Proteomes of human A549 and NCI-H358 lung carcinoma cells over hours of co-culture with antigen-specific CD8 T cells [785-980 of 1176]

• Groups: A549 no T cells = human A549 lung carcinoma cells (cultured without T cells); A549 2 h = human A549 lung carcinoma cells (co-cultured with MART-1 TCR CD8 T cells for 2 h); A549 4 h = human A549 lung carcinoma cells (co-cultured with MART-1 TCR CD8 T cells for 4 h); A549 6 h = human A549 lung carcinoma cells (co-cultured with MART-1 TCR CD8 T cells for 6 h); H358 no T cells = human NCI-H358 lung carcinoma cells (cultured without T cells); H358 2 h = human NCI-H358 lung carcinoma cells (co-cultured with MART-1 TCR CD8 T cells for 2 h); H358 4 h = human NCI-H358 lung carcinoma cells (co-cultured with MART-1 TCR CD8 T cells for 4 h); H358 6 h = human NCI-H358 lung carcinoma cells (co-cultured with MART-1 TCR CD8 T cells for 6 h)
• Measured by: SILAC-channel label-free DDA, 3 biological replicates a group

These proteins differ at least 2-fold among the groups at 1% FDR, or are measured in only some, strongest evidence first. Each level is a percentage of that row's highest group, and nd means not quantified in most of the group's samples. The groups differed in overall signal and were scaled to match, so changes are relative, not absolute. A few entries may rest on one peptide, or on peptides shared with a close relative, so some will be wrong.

| gene | A549 no T cells | A549 2 h | A549 4 h | A549 6 h | H358 no T cells | H358 2 h | H358 4 h | H358 6 h |
| --- | --- | --- | --- | --- | --- | --- | --- | --- |
| ATP5F1A | 100 | 87 | 85 | 89 | 59 | 65 | 63 | 43 |
| NHP2 | 25 | 48 | 24 | 36 | 100 | 74 | 82 | 79 |
| TPD52L1 | 90 | 100 | 80 | 70 | 25 | 34 | 36 | 27 |
| PTCD1 | 73 | 64 | 69 | 100 | 28 | 54 | 22 | 21 |
| TWF2 | 92 | 83 | 100 | 80 | 26 | 45 | 42 | 21 |
| STMN1 | 39 | 31 | 21 | 33 | 82 | 78 | 60 | 100 |
| PARK7 | 44 | 33 | 30 | 29 | 100 | 54 | 66 | 98 |
| RPS14 | 93 | 81 | 81 | 100 | 49 | 49 | 44 | 29 |
| CASP3 | nd | nd | nd | nd | 41 | 18 | 84 | 100 |
| SUSD2 | 93 | 100 | 96 | 80 | 37 | 36 | 40 | 55 |
| USP5 | 100 | 87 | 91 | 88 | 35 | 34 | 40 | 89 |
| COX6B1 | 100 | 84 | 74 | 61 | 40 | 31 | 25 | 53 |
| JUP | 40 | 41 | 43 | 37 | 85 | 100 | 97 | 57 |
| NOP2 | 60 | 89 | 96 | 100 | 28 | 45 | 28 | 23 |
| AKAP13 | 45 | 28 | 39 | 21 | 100 | 73 | 69 | 73 |
| ALDH7A1 | 76 | 100 | 81 | 95 | 42 | 42 | 41 | 31 |
| DYNC1H1 | 83 | 91 | 81 | 100 | 28 | 79 | 64 | 35 |
| SMC1A | 57 | 39 | 41 | 29 | 97 | 100 | 83 | 80 |
| EIF5 | 22 | 42 | 44 | 41 | 44 | 71 | 39 | 100 |
| PSMD3 | 73 | 100 | 74 | 83 | 72 | 64 | 53 | 18 |
| BANF1 | 39 | 30 | 43 | 42 | 76 | 59 | 65 | 100 |
| RPL14 | 55 | 64 | 70 | 100 | 38 | 34 | 26 | 17 |
| TES | 59 | 85 | 33 | 72 | 25 | 100 | 95 | 59 |
| ENOPH1 | 22 | 26 | 27 | 31 | 78 | 72 | 50 | 100 |
| AP2A1 | 83 | 100 | 88 | 94 | 32 | 52 | 41 | 32 |
| GAPDH | 98 | 90 | 100 | 92 | 48 | 53 | 50 | 45 |
| ERP44 | 55 | 37 | 39 | 33 | 99 | 65 | 90 | 100 |
| RPL9 | 75 | 93 | 88 | 100 | 40 | 59 | 47 | 34 |
| ACAD9 | 29 | 31 | 20 | 35 | 70 | 73 | 100 | 43 |
| PRPF4 | 18 | 33 | 35 | 24 | 60 | 73 | 100 | 21 |
| RPS3 | 85 | 98 | 98 | 100 | 55 | 49 | 42 | 37 |
| CD81 | 100 | 76 | 81 | 84 | 28 | 58 | 25 | 22 |
| CLINT1 | 45 | 25 | 27 | 21 | 64 | 41 | 38 | 100 |
| LSM5 | 29 | 31 | 26 | 21 | 88 | 88 | 45 | 100 |
| HSDL2 | 21 | 62 | 90 | 76 | 40 | 60 | 100 | 44 |
| DLG1 | 22 | 21 | 23 | 20 | 59 | 48 | 42 | 100 |
| NPEPPS | 90 | 95 | 70 | 100 | 26 | 69 | 37 | 24 |
| PEX1 | nd | nd | 27 | 18 | nd | 39 | nd | 100 |
| B4DLN1 | 55 | 39 | 36 | 45 | 86 | 57 | 67 | 100 |
| AHNAK2 | 100 | 67 | 63 | 60 | 39 | 23 | 43 | 50 |
| GPD2 | 28 | 33 | 34 | 46 | 57 | 97 | 100 | 50 |
| NDUFAB1 | 58 | 48 | 41 | 25 | 82 | 52 | 72 | 100 |
| RBM28 | 49 | 79 | 86 | 100 | 45 | 78 | 22 | 53 |
| LYPLA1 | 62 | 44 | 27 | 35 | 67 | 100 | 58 | 63 |
| SDC1 | 43 | 23 | 27 | 23 | 100 | 40 | 46 | 91 |
| TMED9 | 41 | 38 | 39 | 39 | 99 | 60 | 71 | 100 |
| RCN2 | 34 | 24 | 37 | 28 | 62 | 48 | 50 | 100 |
| KHDRBS1 | 54 | 37 | 44 | 41 | 100 | 76 | 91 | 100 |
| EIF4G2 | 100 | 99 | 88 | 91 | 23 | 58 | 37 | 25 |
| RAB7A | 50 | 48 | 46 | 39 | 70 | 97 | 100 | 63 |
| DDX18 | 19 | 23 | 61 | 33 | 66 | 100 | 19 | 26 |
| SLC2A1 | 40 | 23 | 45 | 27 | 89 | 100 | 76 | 45 |
| HNRNPA3 | 47 | 40 | 45 | 46 | 100 | 66 | 67 | 91 |
| ACACA | 100 | 79 | 61 | 85 | 22 | 26 | 25 | 38 |
| RRM2 | 22 | 100 | 67 | 36 | nd | 59 | 38 | nd |
| RPAP3 | 60 | 86 | 100 | 91 | 28 | 19 | 30 | 40 |
| SNRPB/SNRPN | 61 | 76 | 76 | 71 | 46 | 100 | 92 | 28 |
| HNRNPH2 | 36 | 43 | 45 | 36 | 83 | 59 | 83 | 100 |
| RAB10 | 93 | 77 | 100 | 87 | 65 | 54 | 51 | 30 |
| MARCKSL1 | 35 | 19 | 22 | 22 | 76 | 64 | 55 | 100 |
| ALDH18A1 | 98 | 88 | 96 | 100 | 38 | 57 | 50 | 29 |
| DFFA | 22 | 28 | 24 | 22 | 62 | 21 | 46 | 100 |
| GLUL | nd | nd | nd | nd | nd | 100 | 10 | nd |
| SBDS | 61 | 99 | 82 | 100 | 23 | 80 | 44 | 41 |
| SFN | 54 | 35 | 34 | 39 | 70 | 58 | 39 | 100 |
| GDI1 | 81 | 100 | 87 | 84 | 24 | 76 | 82 | 32 |
| SEC24C | 76 | 84 | 100 | 73 | 31 | 34 | 44 | 24 |
| DCTN2 | 100 | 81 | 62 | 78 | 46 | 41 | 25 | 89 |
| GOLGA4 | 43 | 26 | 28 | 30 | 100 | 33 | 57 | 89 |
| HNRNPK | 49 | 40 | 44 | 41 | 100 | 56 | 73 | 88 |
| AHCY | 93 | 100 | 84 | 100 | 46 | 67 | 67 | 46 |
| MRGBP | 26 | 23 | 26 | 28 | 98 | 53 | 46 | 100 |
| GFPT1 | 100 | 98 | 80 | 98 | 34 | 74 | 65 | 43 |
| CSE1L | 95 | 35 | 30 | 100 | 27 | 99 | 87 | 82 |
| ATP1B3 | 20 | 27 | 48 | 21 | 71 | 52 | 83 | 100 |
| S100A11 | 41 | 34 | 38 | 37 | 79 | 56 | 41 | 100 |
| EIF3A | 100 | 95 | 97 | 98 | 44 | 55 | 57 | 40 |
| ARCN1 | 100 | 85 | 90 | 81 | 45 | 54 | 41 | 28 |
| GLRX3 | 95 | 100 | 79 | 78 | 53 | 40 | 35 | 70 |
| COPS4 | 32 | 33 | 33 | 28 | 69 | 100 | 95 | 89 |
| TPM1 | 100 | 86 | 85 | 87 | 35 | 35 | 32 | 65 |
| ALDH1B1 | 90 | 89 | 100 | 79 | 46 | 42 | 40 | 48 |
| ITGB2 | nd | nd | nd | 20 | 100 | nd | nd | nd |
| RPS15A | 81 | 81 | 67 | 100 | 44 | 51 | 31 | 29 |
| STX3 | nd | nd | nd | nd | 58 | 19 | 36 | 100 |
| MB | nd | nd | nd | nd | 73 | 71 | 34 | 100 |
| SEC23A | 96 | 95 | 97 | 100 | 58 | 67 | 44 | 32 |
| SRPRB | 38 | 30 | 43 | 34 | 47 | 72 | 100 | 42 |
| NARS1 | 75 | 100 | 75 | 87 | 37 | 61 | 42 | 34 |
| PSMD6 | 88 | 100 | 78 | 95 | 32 | 82 | 56 | 46 |
| NIBAN2 | 30 | 33 | 32 | 39 | 77 | 100 | 66 | 100 |
| SPTAN1 | 61 | 41 | 47 | 45 | 81 | 55 | 56 | 100 |
| EMC1 | 100 | 89 | 92 | 82 | 42 | 54 | 38 | 27 |
| CCT3 | 100 | 91 | 81 | 88 | 46 | 76 | 51 | 50 |
| NT5C3A | 100 | 88 | 66 | 93 | 37 | 47 | 27 | 24 |
| MYL12A/MYL12B | 33 | 30 | 35 | 33 | 47 | 41 | 50 | 100 |
| UBE2A | 71 | 23 | 50 | 59 | 26 | nd | 33 | 100 |
| H2BC13/H2BC14/H2BC15/… | 35 | 53 | 68 | 53 | 95 | 84 | 85 | 100 |
| OTUB1 | 41 | 38 | 40 | 40 | 78 | 61 | 54 | 100 |
| YWHAZ | 42 | 40 | 38 | 34 | 81 | 54 | 64 | 100 |
| ADAM9 | 24 | 48 | 29 | 33 | 91 | 90 | 100 | 53 |
| CMPK1 | 40 | 30 | 33 | 32 | 57 | 60 | 42 | 100 |
| NDUFB5 | 68 | 96 | 100 | 99 | nd | 78 | 66 | 22 |
| IARS1 | 67 | 99 | 84 | 100 | 40 | 72 | 41 | 29 |
| GOLGA3 | 37 | 22 | 27 | 22 | 61 | 39 | 37 | 100 |
| PDLIM7 | 83 | 68 | 64 | 100 | 31 | 46 | 22 | nd |
| SF3B2 | 47 | 32 | 49 | 45 | 63 | 43 | 74 | 100 |
| PAK1 | nd | nd | nd | nd | 35 | 73 | 38 | 100 |
| YWHAH | 41 | 34 | 33 | 33 | 60 | 66 | 71 | 100 |
| NCSTN | 53 | 27 | 32 | 23 | 63 | 73 | 100 | 71 |
| SMARCE1 | 24 | 42 | 37 | 30 | 89 | 49 | 100 | 64 |
| PEBP1 | 100 | 93 | 100 | 96 | 53 | 44 | 41 | 84 |
| NPM3 | 100 | 58 | 83 | 73 | 50 | 30 | 31 | 64 |
| CDC37 | 34 | 54 | 35 | 61 | 68 | 82 | 98 | 100 |
| CCAR2 | 51 | 41 | 55 | 54 | 87 | 100 | 99 | 77 |
| AKT1 | 33 | 100 | 45 | 74 | nd | 58 | 44 | nd |
| UBTF | 43 | 36 | 49 | 35 | 84 | 57 | 71 | 100 |
| SAE1 | 81 | 65 | 100 | 91 | 49 | 43 | 60 | 38 |
| SERPINB1 | 89 | 79 | 77 | 100 | 40 | 47 | 38 | 39 |
| COMT | 85 | 29 | 52 | 56 | 100 | 81 | 83 | 76 |
| PEG10 | nd | nd | nd | nd | 14 | 100 | 33 | nd |
| CAPNS1 | 96 | 97 | 90 | 91 | 48 | 46 | 49 | 100 |
| PLS1 | 73 | 98 | 100 | 76 | 28 | 56 | 47 | 35 |
| ARPC2 | 77 | 75 | 70 | 100 | 41 | 61 | 30 | 33 |
| PSMD14 | 100 | 81 | 67 | 77 | 32 | 51 | 66 | 34 |
| ALDH9A1 | 27 | 38 | 39 | 31 | 46 | 74 | 100 | 34 |
| OCIAD1 | 33 | 41 | 39 | 34 | 65 | 35 | 67 | 100 |
| EIF3E | 94 | 85 | 95 | 100 | 63 | 65 | 41 | 38 |
| CCT8 | 100 | 100 | 76 | 89 | 45 | 55 | 45 | 48 |
| CREB1 | nd | 27 | 31 | 34 | 86 | 51 | 74 | 100 |
| SUMO1 | 55 | 44 | 40 | 31 | 68 | 54 | 72 | 100 |
| SPTBN2 | nd | nd | nd | nd | 83 | 77 | 100 | 42 |
| SERPINE2 | 100 | 45 | 68 | 37 | nd | nd | nd | 14 |
| PRDX6 | 58 | 52 | 45 | 52 | 85 | 74 | 63 | 100 |
| H2AC21 | 33 | 49 | 42 | 37 | 96 | 52 | 54 | 100 |
| HSPE1 | 53 | 43 | 40 | 38 | 84 | 55 | 58 | 100 |
| EPHA2 | 69 | 100 | 91 | 73 | 32 | 75 | 62 | 35 |
| PSMD13 | 86 | 73 | 96 | 100 | 49 | 51 | 51 | 39 |
| RACK1 | 83 | 100 | 85 | 96 | 37 | 54 | 56 | 30 |
| CNBP | 52 | 42 | 45 | 37 | 99 | 59 | 97 | 100 |
| CSDE1 | 95 | 91 | 86 | 100 | 28 | 84 | 65 | 27 |
| PSME2 | 32 | 44 | 39 | 35 | 84 | 69 | 60 | 100 |
| HSPA4 | 89 | 100 | 83 | 85 | 43 | 58 | 58 | 49 |
| TOR1AIP1 | 41 | 38 | 37 | 33 | 91 | 71 | 61 | 100 |
| GAR1 | 47 | 30 | 39 | 46 | 82 | 90 | 100 | 73 |
| DPYSL2 | 84 | 100 | 75 | 90 | 47 | 55 | 50 | 43 |
| TOP2A | 74 | 87 | 88 | 95 | 54 | 100 | 69 | 29 |
| ARGLU1 | nd | 13 | 25 | nd | 100 | 43 | 59 | 20 |
| HADHA | 75 | 83 | 100 | 98 | 54 | 64 | 57 | 29 |
| CFL1 | 44 | 46 | 40 | 43 | 92 | 60 | 65 | 100 |
| EEF1A1/EEF1A1P5 | 98 | 86 | 92 | 100 | 55 | 70 | 62 | 47 |
| HSPD1 | 55 | 43 | 49 | 44 | 89 | 56 | 63 | 100 |
| ETF1 | 82 | 100 | 85 | 94 | 32 | 29 | 29 | 38 |
| SAMM50 | 53 | 85 | 73 | 100 | 28 | 46 | 35 | 32 |
| C1QBP | 71 | 44 | 52 | 48 | 63 | 61 | 66 | 100 |
| ATP2B1 | 92 | 89 | 100 | 85 | 44 | 67 | 73 | 41 |
| OLA1 | 77 | 100 | 93 | 67 | 29 | 64 | 35 | 34 |
| GLRX5 | nd | nd | nd | nd | 44 | 36 | 41 | 100 |
| LUC7L3 | 37 | 44 | 43 | 34 | 84 | 63 | 84 | 100 |
| HCFC1 | 36 | 27 | 47 | 41 | 73 | 73 | 100 | 75 |
| LRPPRC | 94 | 91 | 100 | 83 | 61 | 56 | 78 | 44 |
| CYB5B | 93 | 80 | 98 | 100 | 41 | 42 | 35 | 45 |
| PIK3C3 | 100 | 59 | 88 | 77 | nd | nd | 12 | 57 |
| NDUFS3 | 100 | 68 | 83 | 67 | 50 | 34 | 56 | 35 |
| SOD2 | 92 | 94 | 100 | 95 | 85 | 32 | 57 | 73 |
| H2AC14/H2AC12/H2AJ/… | 51 | 42 | 53 | 42 | 100 | 74 | 85 | 91 |
| SAFB | 38 | 47 | 45 | 38 | 100 | 83 | 81 | 90 |
| RANBP3 | 50 | 78 | 100 | 61 | 54 | 28 | 30 | 42 |
| SNRPC | 42 | 44 | 40 | 39 | 89 | 77 | 82 | 100 |
| NPM1 | 52 | 42 | 53 | 39 | 100 | 47 | 55 | 78 |
| ENO2 | 72 | 74 | 100 | 99 | nd | nd | nd | 38 |
| PTRHD1 | 100 | 75 | 93 | 72 | 77 | 39 | 34 | 61 |
| ECE1 | 26 | nd | nd | nd | 81 | 54 | 45 | 100 |
| RPS28 | 56 | 40 | 47 | 43 | 87 | 46 | 56 | 100 |
| MAT2A | 85 | 100 | 83 | 82 | 46 | 57 | 60 | 36 |
| RAB1B | 39 | 34 | 37 | 47 | 100 | 68 | 86 | 62 |
| PSMD9 | 48 | 43 | 35 | 33 | 53 | 43 | 31 | 100 |
| EIF3I | 83 | 100 | 94 | 86 | 72 | 59 | 84 | 29 |
| SCYL2 | 34 | 66 | 60 | 100 | nd | 42 | nd | nd |
| PSAT1 | 75 | 100 | 69 | 83 | 35 | 52 | 41 | 29 |
| KIF5B | 100 | 99 | 94 | 91 | 47 | 78 | 75 | 44 |
| U2AF1 | 31 | 32 | 29 | 33 | 100 | 34 | 74 | 82 |
| EPPK1 | nd | nd | nd | nd | 100 | 85 | 75 | 53 |
| STAU1 | 45 | 36 | 46 | 30 | 60 | 36 | 60 | 100 |
| MTHFD1 | 79 | 100 | 80 | 89 | 38 | 60 | 45 | 40 |
| EEF2 | 95 | 100 | 90 | 96 | 54 | 70 | 64 | 48 |
| FSCN1 | 71 | 99 | 97 | 87 | 38 | 100 | 84 | 51 |
| NAPA | 88 | 100 | 93 | 98 | 39 | 36 | 53 | 58 |
| DPM3 | nd | 11 | 18 | nd | 57 | 100 | 63 | 72 |
| ITGB1 | 100 | 90 | 88 | 77 | 67 | 42 | 49 | 73 |
| PSMA3 | 63 | 89 | 73 | 100 | 37 | 36 | 53 | 34 |
| PLS3 | 95 | 100 | 87 | 87 | 40 | 71 | 54 | 71 |
| EIF5A/EIF5AL1 | 94 | 100 | 70 | 95 | 65 | 40 | 52 | 86 |
| RPS21 | 58 | 37 | 38 | 43 | 69 | 52 | 55 | 100 |
| TSTD1 | nd | nd | nd | nd | 100 | 59 | 20 | 24 |
| C5orf22 | nd | nd | 32 | nd | 64 | 100 | 79 | 92 |